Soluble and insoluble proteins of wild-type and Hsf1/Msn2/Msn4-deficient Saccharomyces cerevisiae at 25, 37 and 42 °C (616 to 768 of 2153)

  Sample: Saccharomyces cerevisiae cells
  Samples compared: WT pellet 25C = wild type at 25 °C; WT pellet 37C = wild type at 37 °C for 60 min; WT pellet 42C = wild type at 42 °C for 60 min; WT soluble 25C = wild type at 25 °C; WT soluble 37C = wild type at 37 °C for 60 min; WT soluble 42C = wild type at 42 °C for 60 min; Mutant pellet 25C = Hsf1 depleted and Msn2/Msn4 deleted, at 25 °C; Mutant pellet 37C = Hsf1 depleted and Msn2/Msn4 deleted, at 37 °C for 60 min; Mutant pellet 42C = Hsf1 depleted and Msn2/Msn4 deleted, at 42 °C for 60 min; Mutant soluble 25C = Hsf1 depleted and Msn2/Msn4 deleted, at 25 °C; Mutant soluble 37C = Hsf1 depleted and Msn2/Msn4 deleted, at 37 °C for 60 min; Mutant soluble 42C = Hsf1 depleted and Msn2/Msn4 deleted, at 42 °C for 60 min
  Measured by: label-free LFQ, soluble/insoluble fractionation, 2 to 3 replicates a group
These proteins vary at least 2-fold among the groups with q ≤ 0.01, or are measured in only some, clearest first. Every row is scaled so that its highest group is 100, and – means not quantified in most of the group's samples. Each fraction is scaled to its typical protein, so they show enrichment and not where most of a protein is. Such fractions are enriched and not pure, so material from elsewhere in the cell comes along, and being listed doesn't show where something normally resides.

| gene | description | WT pellet 25C | WT pellet 37C | WT pellet 42C | WT soluble 25C | WT soluble 37C | WT soluble 42C | Mutant pellet 25C | Mutant pellet 37C | Mutant pellet 42C | Mutant soluble 25C | Mutant soluble 37C | Mutant soluble 42C |
| --- | --- | --- | --- | --- | --- | --- | --- | --- | --- | --- | --- | --- | --- |
| RPL24B | Large ribosomal subunit protein eL24B | 80 | 100 | 58 | 23 | 17 | 27 | 91 | 58 | 33 | 21 | 21 | 29 |
| PAN6 | Pantoate--beta-alanine ligase | 17 | 9 | 16 | 56 | 63 | 59 | 13 | 21 | 19 | 76 | 56 | 100 |
| NUP157 | Nucleoporin NUP157 | 82 | 100 | 72 | 2 | 14 | – | 85 | 47 | 36 | – | – | – |
| SPE4 | Spermine synthase SPE4 | 10 | – | 7 | 68 | 52 | 64 | 8 | 7 | – | 83 | 53 | 100 |
| YMR315W | Uncharacterized protein YMR315W | 27 | 26 | 37 | 77 | 100 | 85 | 15 | 52 | 30 | 48 | 63 | 59 |
| SUC2 | Invertase 2 | – | – | – | 46 | 23 | 39 | 5 | 13 | 8 | 75 | 37 | 100 |
| PLB1 | Lysophospholipase 1 | 81 | 71 | 81 | 15 | 14 | 28 | 100 | 83 | 70 | 21 | 28 | 33 |
| SOL2 | 6-phosphogluconolactonase-like protein 2 | 9 | – | – | 67 | 100 | 82 | – | 6 | 9 | 66 | 69 | 75 |
| UTP4 | U3 small nucleolar RNA-associated protein 4 | 100 | 81 | 60 | 30 | 23 | 35 | 90 | 59 | 52 | 25 | 22 | 20 |
| AAT2 | Aspartate aminotransferase, cytoplasmic | 27 | 20 | 21 | 80 | 95 | 85 | 27 | 39 | 38 | 89 | 88 | 100 |
| RPL42B/RPL42A | Large ribosomal subunit protein eL42B | 89 | 75 | 43 | 5 | 3 | 16 | 100 | 43 | 11 | 12 | 21 | 16 |
| HMG2 | 3-hydroxy-3-methylglutaryl-coenzyme A reductase 2 | 75 | 100 | 60 | 14 | 10 | 14 | 72 | 55 | 52 | 6 | 8 | 15 |
| NMT1 | Glycylpeptide N-tetradecanoyltransferase | 16 | 5 | 6 | 69 | 54 | 63 | 17 | 36 | 8 | 75 | 100 | 85 |
| ARO8 | Aromatic/aminoadipate aminotransferase 1 | 35 | 20 | 41 | 82 | 90 | 89 | 30 | 52 | 48 | 93 | 86 | 100 |
| UTP5 | U3 small nucleolar RNA-associated protein 5 | 100 | 74 | 91 | 19 | 16 | 24 | 86 | 53 | 57 | 15 | 15 | 10 |
| SSE1 | Heat shock protein homolog SSE1 | 28 | 27 | 40 | 70 | 100 | 91 | 29 | 21 | 33 | 76 | 71 | 93 |
| SER2 | Phosphoserine phosphatase | 31 | 8 | 9 | 90 | 89 | 94 | 13 | 20 | 21 | 77 | 100 | 78 |
| TY2B-GR2/TY2B-F | Transposon Ty2-GR2 Gag-Pol polyprotein | 6 | 11 | – | – | – | – | 2 | 100 | 24 | – | 33 | 7 |
| SSE2 | Heat shock protein homolog SSE2 | 13 | 33 | 36 | 9 | 100 | 41 | – | 2 | 5 | 4 | 9 | 7 |
| SCT1 | Glycerol-3-phosphate O-acyltransferase 1 | 24 | 30 | 46 | – | 3 | 5 | 100 | 21 | – | 3 | 4 | 4 |
| YHM2 | Citrate/oxoglutarate carrier protein | 68 | 67 | 59 | 4 | 9 | 4 | 100 | 42 | 21 | 3 | 9 | 9 |
| YPT52 | GTP-binding protein YPT52 | 98 | 100 | 89 | 18 | 29 | 33 | 88 | 77 | 61 | 20 | 24 | 32 |
| ARB1 | ABC transporter ATP-binding protein ARB1 | 82 | 100 | 61 | 38 | 21 | 32 | 95 | 55 | 54 | 26 | 23 | 20 |
| GDE1 | Glycerophosphocholine phosphodiesterase GDE1 | 9 | 9 | 19 | 6 | 7 | – | 14 | 100 | 27 | 12 | – | – |
| GIM5 | Prefoldin subunit 5 | 10 | 5 | 10 | 76 | 66 | 76 | 6 | 15 | 13 | 82 | 92 | 100 |
| GPM2 | Phosphoglycerate mutase 2 | – | 5 | 6 | 8 | 100 | 53 | – | 12 | 8 | 3 | 14 | 12 |
| SEC9 | Protein transport protein SEC9 | 10 | 11 | 7 | 41 | 47 | 56 | 13 | 10 | 11 | 55 | 100 | 56 |
| CAR2 | Ornithine aminotransferase | – | 13 | 5 | 13 | 100 | 21 | – | 34 | 16 | 16 | 32 | 19 |
| SIL1 | Nucleotide exchange factor SIL1 | 9 | 15 | 10 | 15 | 19 | 33 | 9 | 52 | 30 | 20 | 100 | 34 |
| HXT4 | Low-affinity glucose transporter HXT4 | 99 | 95 | 100 | – | 3 | 5 | 80 | 28 | 45 | – | – | – |
| HEM3 | Porphobilinogen deaminase | 7 | 18 | 9 | 80 | 72 | 100 | 5 | 27 | 15 | 89 | 86 | 98 |
| TRM1 | tRNA (guanine(26)-N(2))-dimethyltransferase, mitochondrial | 100 | 63 | 93 | 33 | 27 | 36 | 93 | 51 | 69 | 29 | 19 | 21 |
| SCJ1 | DnaJ-related protein SCJ1 | 49 | 67 | 61 | 5 | 7 | 10 | 58 | 100 | 76 | 5 | 10 | 4 |
| FDC1 | Ferulic acid decarboxylase 1 | 13 | 15 | 28 | 60 | 74 | 68 | 21 | 100 | 53 | 91 | 97 | 99 |
| COR1 | Cytochrome b-c1 complex subunit 1, mitochondrial | 93 | 84 | 85 | 21 | 29 | 32 | 100 | 79 | 97 | 29 | 35 | 41 |
| EXG2 | Glucan 1,3-beta-glucosidase 2 | 50 | 100 | 18 | 5 | 10 | – | 48 | 52 | 34 | – | 6 | – |
| THI20 | Hydroxymethylpyrimidine/phosphomethylpyrimidine kinase THI20 | – | – | 5 | 1 | – | 3 | – | 100 | 1 | 2 | 6 | 3 |
| RHO2 | GTP-binding protein RHO2 | 96 | 90 | 67 | – | 6 | – | 100 | 90 | 82 | – | – | – |
| TMA19 | Translationally-controlled tumor protein homolog | 24 | 18 | 39 | 92 | 76 | 100 | 21 | 21 | 71 | 92 | 89 | 55 |
| MIC19 | MICOS complex subunit MIC19 | 69 | 72 | 46 | 9 | 9 | 11 | 100 | 50 | 47 | 20 | 15 | 25 |
| RPL21A | Large ribosomal subunit protein eL21A | 70 | 100 | 48 | 20 | 12 | 27 | 81 | 49 | 34 | 18 | 18 | 21 |
| QCR2 | Cytochrome b-c1 complex subunit 2, mitochondrial | 88 | 85 | 83 | 27 | 24 | 24 | 100 | 66 | 85 | 29 | 34 | 27 |
| CNS1 | Hsp70/Hsp90 co-chaperone CNS1 | 9 | – | – | 72 | 44 | 100 | 8 | – | 13 | 54 | 52 | 80 |
| RTT102 | Regulator of Ty1 transposition protein 102 | 32 | 35 | 11 | 75 | 59 | 94 | 45 | 15 | – | 100 | 83 | 100 |
| PRT1 | Eukaryotic translation initiation factor 3 subunit B | 100 | 75 | 69 | 35 | 34 | 33 | 89 | 64 | 79 | 35 | 34 | 19 |
| YMR099C | Glucose-6-phosphate 1-epimerase | 31 | 20 | 21 | 63 | 74 | 73 | 34 | 27 | 26 | 82 | 84 | 100 |
| MRPL38 | Large ribosomal subunit protein uL14m | 74 | 94 | 54 | 13 | – | – | 94 | 100 | 66 | 12 | 19 | 12 |
| ACO1 | Aconitate hydratase, mitochondrial | 29 | 23 | 25 | 81 | 97 | 81 | 27 | 28 | 35 | 85 | 98 | 100 |
| DRS1 | ATP-dependent RNA helicase DRS1 | 100 | 92 | 69 | 38 | 33 | 27 | 98 | 63 | 46 | 33 | 31 | 6 |
| RLP24 | Ribosome biogenesis protein RLP24 | 81 | 53 | 45 | 21 | 10 | 14 | 100 | 43 | 29 | 21 | 10 | 7 |
| SSA1 | Heat shock protein SSA1 | 22 | 59 | 65 | 24 | 100 | 88 | 18 | 20 | 23 | 22 | 19 | 24 |
| PRM15 | Phosphoribomutase | 20 | 20 | 22 | 63 | 100 | 71 | 9 | 39 | 30 | 47 | 52 | 51 |
| RFS1 | Protein RFS1 | 55 | 100 | 93 | 17 | 57 | 28 | 39 | 40 | 29 | 11 | 13 | 14 |
| ARO10 | Transaminated amino acid decarboxylase | 22 | 15 | 31 | 48 | 51 | 47 | 10 | 100 | 99 | 37 | 49 | 44 |
| NUP84 | Nucleoporin NUP84 | 82 | 83 | 100 | 29 | 21 | 10 | 93 | 96 | 85 | 28 | 9 | 23 |
| CDC123 | Translation initiation factor eIF2 assembly protein | 6 | – | – | 67 | 83 | 48 | – | 15 | – | 100 | 61 | 20 |
| SOD1 | Superoxide dismutase [Cu-Zn] | 28 | 26 | 17 | 68 | 100 | 73 | 20 | 15 | 16 | 53 | 59 | 53 |
| CCW12 | Covalently-linked cell wall protein 12 | – | 6 | 6 | 12 | 13 | 20 | – | 59 | 100 | 16 | 18 | 20 |
| SLY1 | Protein SLY1 | 86 | 83 | 79 | 26 | 24 | 33 | 92 | 100 | 84 | 26 | 17 | 22 |
| LYS9 | Saccharopine dehydrogenase [NADP(+), L-glutamate-forming] | 19 | 10 | 11 | 76 | 68 | 84 | 22 | 24 | 38 | 79 | 100 | 100 |
| CKS1 | Cyclin-dependent kinases regulatory subunit | – | – | – | 55 | 46 | 53 | – | 5 | 9 | 57 | 100 | 78 |
| NOP9 | Nucleolar protein 9 | 100 | 81 | 96 | 35 | 23 | 33 | 91 | 54 | 64 | 26 | 17 | 14 |
| ALD6 | Magnesium-activated aldehyde dehydrogenase, cytosolic | 41 | 20 | 49 | 77 | 66 | 93 | 40 | 36 | 46 | 84 | 81 | 100 |
| REX2 | Oligoribonuclease, mitochondrial | 12 | – | 35 | 80 | 84 | 81 | 12 | 21 | 37 | 100 | 68 | 59 |
| KAR2 | Endoplasmic reticulum chaperone BiP | 42 | 79 | 100 | 22 | 36 | 59 | 43 | 74 | 57 | 21 | 47 | 35 |
| HRP1 | Nuclear polyadenylated RNA-binding protein 4 | 40 | 37 | 14 | 71 | 52 | 56 | 34 | 20 | 17 | 63 | 63 | 100 |
| RPG1 | Eukaryotic translation initiation factor 3 subunit A | 100 | 66 | 80 | 28 | 28 | 28 | 88 | 55 | 70 | 30 | 29 | 23 |
| SEC17 | Alpha-soluble NSF attachment protein | 70 | 100 | 43 | 16 | 14 | 24 | 91 | 73 | 42 | 13 | 30 | 25 |
| ARG3 | Ornithine carbamoyltransferase | 30 | 10 | 28 | 92 | 67 | 100 | 18 | 15 | 46 | 68 | 51 | 69 |
| SOD2 | Superoxide dismutase [Mn], mitochondrial | 21 | 22 | 36 | 65 | 100 | 97 | 13 | 21 | 17 | 58 | 56 | 65 |
| SRP14 | Signal recognition particle subunit SRP14 | 25 | 23 | 17 | 83 | 100 | 83 | 23 | 16 | 19 | 67 | 90 | 86 |
| RGI1 | Respiratory growth induced protein 1 | – | 14 | 14 | 1 | 21 | 100 | – | – | – | – | – | – |
| APT2 | Adenine phosphoribosyltransferase 2 | 8 | – | 15 | 60 | 52 | 43 | 7 | 13 | 20 | 83 | 100 | 47 |
| CDC8 | Thymidylate kinase | 8 | – | 10 | 65 | 37 | 56 | – | 15 | – | 64 | 56 | 100 |
| CDC19 | Pyruvate kinase 1 | 33 | 19 | 36 | 73 | 100 | 78 | 31 | 49 | 48 | 70 | 79 | 80 |
| YPT7 | Ypt/Rab-type GTPase YPT7 | 85 | 84 | 75 | 15 | 18 | 16 | 100 | 77 | 73 | 16 | 20 | 18 |
| CYC7 | Cytochrome c isoform 2 | – | 21 | 29 | – | 29 | 100 | 3 | – | – | – | – | 5 |
| BPL1 | Biotin--protein ligase | 17 | 13 | 37 | 70 | 67 | 69 | 10 | 27 | 36 | 79 | 51 | 100 |
| MAM3 | Protein MAM3 | 91 | 100 | 65 | 11 | 14 | 16 | 83 | 84 | 75 | 19 | 16 | 19 |
| ZUO1 | Zuotin | 32 | 100 | 29 | 18 | 16 | 22 | 46 | 43 | 41 | 21 | 18 | 10 |
| YHI9 | Uncharacterized isomerase YHI9 | 8 | 10 | 14 | 59 | 70 | 79 | 11 | 25 | 42 | 89 | 93 | 100 |
| MEU1 | S-methyl-5'-thioadenosine phosphorylase | – | – | 62 | 100 | 74 | 9 | 7 | 28 | 43 | 90 | 42 | 11 |
| HOM2 | Aspartate-semialdehyde dehydrogenase | 37 | 21 | 32 | 83 | 84 | 100 | 33 | 36 | 48 | 81 | 88 | 87 |
| SCW10 | Probable family 17 glucosidase SCW10 | 19 | 11 | 22 | 63 | 36 | 34 | 8 | 54 | 51 | 100 | 54 | 28 |
| RPL3 | Large ribosomal subunit protein uL3 | 80 | 100 | 47 | 22 | 14 | 24 | 82 | 50 | 39 | 22 | 19 | 22 |
| MRI1 | Methylthioribose-1-phosphate isomerase | 19 | 13 | 26 | 69 | 65 | 73 | 20 | 18 | 42 | 77 | 76 | 100 |
| SDA1 | Protein SDA1 | 84 | 50 | 100 | 42 | 19 | 11 | 90 | 52 | 31 | 34 | 4 | 5 |
| PMU1 | Probable phosphoglycerate mutase PMU1 | – | – | 43 | 86 | 100 | – | – | 63 | 39 | 94 | 9 | – |
| YKR011C | Uncharacterized protein YKR011C | – | – | 50 | – | 4 | 9 | – | 100 | 43 | – | 17 | – |
| SEC61 | Protein transport protein SEC61 | 79 | 82 | 41 | 4 | 5 | 10 | 100 | 59 | 41 | 6 | 4 | 11 |
| SOF1 | Protein SOF1 | 100 | 62 | 82 | 25 | 23 | 29 | 83 | 52 | 43 | 25 | 13 | 15 |
| TY1B-PL/TY1B-LR2 | Transposon Ty1-PL Gag-Pol polyprotein | 63 | 75 | 26 | 9 | 11 | – | 61 | 100 | 48 | 13 | 12 | – |
| RPL1B/RPL1A | Large ribosomal subunit protein uL1B | 95 | 87 | 52 | 30 | 29 | 28 | 100 | 58 | 38 | 25 | 23 | 26 |
| SAM1 | S-adenosylmethionine synthase 1 | 31 | 15 | 54 | 64 | 74 | 74 | 31 | 30 | 62 | 81 | 90 | 100 |
| PPH22 | Serine/threonine-protein phosphatase PP2A-2 catalytic subunit | 5 | – | 7 | 26 | 53 | 20 | 3 | 5 | – | 38 | 61 | 100 |
| ENT1 | Epsin-1 | 17 | 21 | 22 | 45 | 49 | 61 | 17 | 23 | 27 | 52 | 100 | 66 |
| TIF1 | ATP-dependent RNA helicase eIF4A | 32 | 20 | 31 | 75 | 83 | 81 | 26 | 23 | 33 | 78 | 67 | 100 |
| ENT2 | Epsin-2 | 6 | 26 | 20 | 39 | 62 | 59 | – | 16 | 7 | 45 | 100 | 63 |
| NIF3 | NGG1-interacting factor 3 | 25 | 19 | 27 | 87 | 83 | 84 | 27 | 51 | 38 | 84 | 94 | 100 |
| ARO7 | Chorismate mutase | 22 | 11 | 18 | 79 | 78 | 92 | 19 | 24 | 21 | 86 | 97 | 100 |
| YFH1 | Frataxin homolog, mitochondrial | – | – | – | 65 | 65 | 34 | – | 8 | 14 | 100 | 46 | 49 |
| CAP2 | F-actin-capping protein subunit beta | 28 | 21 | 37 | 80 | 100 | 86 | 19 | 48 | 33 | 75 | 89 | 86 |
| UBC1 | Ubiquitin-conjugating enzyme E2 1 | 15 | 12 | 19 | 89 | 87 | 76 | 14 | 12 | 5 | 76 | 82 | 100 |
| DPH5 | Diphthine methyl ester synthase | 15 | 13 | 12 | 60 | 73 | 87 | 14 | 16 | 16 | 72 | 82 | 100 |
| FRE7 | Ferric/cupric reductase transmembrane component 7 | 100 | 52 | 48 | 31 | 55 | 11 | 96 | 46 | 64 | 2 | – | – |
| EDE1 | EH domain-containing and endocytosis protein 1 | 23 | 29 | 23 | 71 | 91 | 74 | 20 | 23 | 29 | 72 | 100 | 88 |
| RPL2B/RPL2A | Large ribosomal subunit protein uL2B | 100 | 100 | 59 | 15 | 21 | 33 | 100 | 65 | 47 | 19 | 23 | 33 |
| GRX7 | Monothiol glutaredoxin-7 | 79 | 67 | 27 | – | 7 | – | 100 | 32 | 57 | 7 | 6 | 5 |
| GCD7 | Translation initiation factor eIF2B subunit beta | 100 | 62 | 76 | 36 | 22 | 27 | 93 | 77 | 62 | 29 | 14 | 30 |
| SCH9 | Serine/threonine-protein kinase SCH9 | 31 | 18 | 52 | 48 | 44 | 43 | 39 | 51 | 100 | 47 | 33 | 8 |
| DLD2 | D-2-hydroxyglutarate--pyruvate transhydrogenase DLD2 | 15 | 8 | 18 | 100 | 67 | 76 | 8 | 17 | 29 | 70 | 65 | 86 |
| DIP2 | U3 small nucleolar RNA-associated protein 12 | 85 | 90 | 100 | 46 | 28 | 21 | 100 | 70 | 48 | 25 | 18 | 19 |
| NFU1 | NifU-like protein, mitochondrial | 19 | 13 | 57 | 74 | 56 | 69 | 13 | 42 | 64 | 100 | 94 | 77 |
| ATP1 | ATP synthase subunit alpha, mitochondrial | 93 | 88 | 74 | 24 | 22 | 45 | 100 | 66 | 62 | 26 | 26 | 34 |
| ARO1 | Pentafunctional AROM polypeptide | 46 | 36 | 65 | 42 | 48 | 33 | 54 | 65 | 100 | 53 | 33 | 8 |
| GUP1 | Membrane-bound O-acyltransferase GUP1 | 59 | 97 | 51 | – | 3 | 4 | 66 | 100 | 38 | – | – | – |
| TDA10 | Probable ATP-dependent kinase TDA10 | – | – | 6 | 22 | 95 | 77 | – | – | – | 41 | 50 | 100 |
| FET5 | Iron transport multicopper oxidase FET5 | 100 | 70 | 80 | 9 | 15 | 18 | 89 | 57 | 47 | 15 | 10 | 12 |
| HSP60 | Heat shock protein 60, mitochondrial | 26 | 50 | 39 | 62 | 100 | 84 | 26 | 26 | 33 | 74 | 75 | 81 |
| RKR1 | E3 ubiquitin-protein ligase listerin | 56 | 81 | 48 | 7 | 15 | – | 100 | 85 | 22 | 12 | 9 | 9 |
| DNF2 | Phospholipid-transporting ATPase DNF2 | 100 | 96 | 71 | 9 | – | – | 98 | 81 | 58 | – | – | – |
| AVT1 | Vacuolar amino acid transporter 1 | 85 | 100 | 50 | 8 | 21 | – | 94 | 40 | 43 | – | – | – |
| REP1 | Partitioning protein REP1 | 22 | 28 | 79 | 11 | 12 | 14 | 30 | 99 | 100 | 7 | 5 | 6 |
| NOC2 | Nucleolar complex protein 2 | 100 | 80 | 96 | 33 | 22 | 28 | 94 | 56 | 59 | 29 | 29 | 20 |
| SNF7 | Vacuolar-sorting protein SNF7 | 20 | 20 | 10 | 48 | 52 | 60 | 25 | 12 | 10 | 53 | 100 | 65 |
| VPS21 | Vacuolar protein sorting-associated protein 21 | 100 | 95 | 90 | 17 | 17 | 20 | 78 | 82 | 76 | 16 | 15 | 18 |
| VMA6 | V-type proton ATPase subunit d | 98 | 90 | 93 | 22 | 26 | 26 | 100 | 85 | 85 | 22 | 18 | 20 |
| RPL37B | Large ribosomal subunit protein eL37B | 79 | 100 | 78 | 6 | 4 | 40 | 84 | 60 | 31 | 7 | 9 | 14 |
| RPL15A | Large ribosomal subunit protein eL15A | 86 | 100 | 38 | 20 | 18 | 27 | 88 | 49 | 28 | 17 | 15 | 23 |
| VMA7 | V-type proton ATPase subunit F | 14 | 22 | 20 | 65 | 90 | 88 | 14 | 30 | 41 | 94 | 71 | 100 |
| ADH1 | Alcohol dehydrogenase 1 | 31 | 27 | 39 | 58 | 89 | 84 | 23 | 48 | 40 | 44 | 100 | 60 |
| CYB2 | L-lactate dehydrogenase (cytochrome) | 33 | 9 | – | 54 | 100 | 77 | 6 | 4 | 26 | 16 | 20 | 24 |
| TRP5 | Tryptophan synthase | 32 | 21 | 41 | 76 | 100 | 82 | 29 | 46 | 46 | 78 | 77 | 82 |
| ERG20 | Farnesyl pyrophosphate synthase | 37 | 20 | 36 | 59 | 84 | 75 | 34 | 32 | 38 | 79 | 100 | 87 |
| ACT1 | Actin | 30 | 18 | 28 | 59 | 72 | 82 | 22 | 22 | 27 | 69 | 85 | 100 |
| RPP2A | Large ribosomal subunit protein P2A | 27 | 41 | 21 | 48 | 50 | 72 | 28 | 23 | 13 | 62 | 52 | 100 |
| GRX6 | Monothiol glutaredoxin-6 | 61 | 100 | 59 | 18 | 15 | 11 | 81 | 62 | 64 | 26 | 14 | 10 |
| BUR6 | Negative cofactor 2 complex subunit alpha | 7 | 7 | 13 | 71 | 41 | 54 | 12 | 15 | 20 | 69 | 69 | 100 |
| DCS2 | Inactive diphosphatase DCS2 | 3 | 7 | 50 | 8 | 100 | 44 | – | 7 | 5 | 11 | 9 | 14 |
| RRP15 | Ribosomal RNA-processing protein 15 | 77 | 56 | 28 | 100 | 51 | 88 | 94 | 30 | 12 | 65 | 86 | 97 |
| NOP8 | 60S ribosome subunit biogenesis protein NOP8 | 100 | 74 | 79 | 25 | 23 | 18 | 94 | 91 | 32 | 24 | 25 | 12 |
| RPS25A/RPS25B | Small ribosomal subunit protein eS25A | 72 | 100 | 57 | 16 | 15 | 24 | 81 | 56 | 42 | 22 | 19 | 24 |
| RPS31/RPL40B/RPL40A/… | Ubiquitin-ribosomal protein eS31 fusion protein | 79 | 100 | 94 | 31 | 29 | 38 | 87 | 83 | 88 | 25 | 19 | 20 |
| ARO9 | Aromatic amino acid aminotransferase 2 | 29 | 13 | 29 | 89 | 92 | 100 | 19 | 80 | 81 | 65 | 74 | 87 |
| NNT1 | Protein N-terminal and lysine N-methyltransferase EFM7 | 12 | 11 | 22 | 89 | 100 | 86 | 16 | 17 | 54 | 79 | 73 | 63 |
| RTG1 | Retrograde regulation protein 1 | 5 | – | – | 71 | 53 | 53 | – | – | 8 | 100 | 42 | 93 |
| YIM1 | Protein YIM1 | 100 | 85 | 62 | 7 | 15 | 12 | 39 | 31 | 27 | 7 | 7 | 9 |
| TRM8 | tRNA (guanine-N(7)-)-methyltransferase | 30 | 9 | 23 | 78 | 73 | 100 | 23 | 11 | 30 | 85 | 77 | 67 |
| GPD1 | Glycerol-3-phosphate dehydrogenase [NAD(+)] 1 | 21 | 26 | 30 | 37 | 80 | 100 | 15 | 30 | 25 | 32 | 87 | 52 |
| YVH1 | Tyrosine-protein phosphatase YVH1 | 90 | 87 | 100 | 49 | 32 | – | 91 | 60 | 65 | 38 | 9 | – |
| ROK1 | ATP-dependent RNA helicase ROK1 | 89 | 81 | 76 | 37 | 29 | 27 | 100 | 53 | 60 | 30 | 26 | 14 |
| UBC9 | SUMO-conjugating enzyme UBC9 | 16 | 12 | – | 52 | 74 | 100 | 20 | 5 | – | 77 | 80 | 84 |
| RIB4 | 6,7-dimethyl-8-ribityllumazine synthase | 19 | 17 | 16 | 52 | 64 | 89 | 19 | 30 | 28 | 73 | 97 | 100 |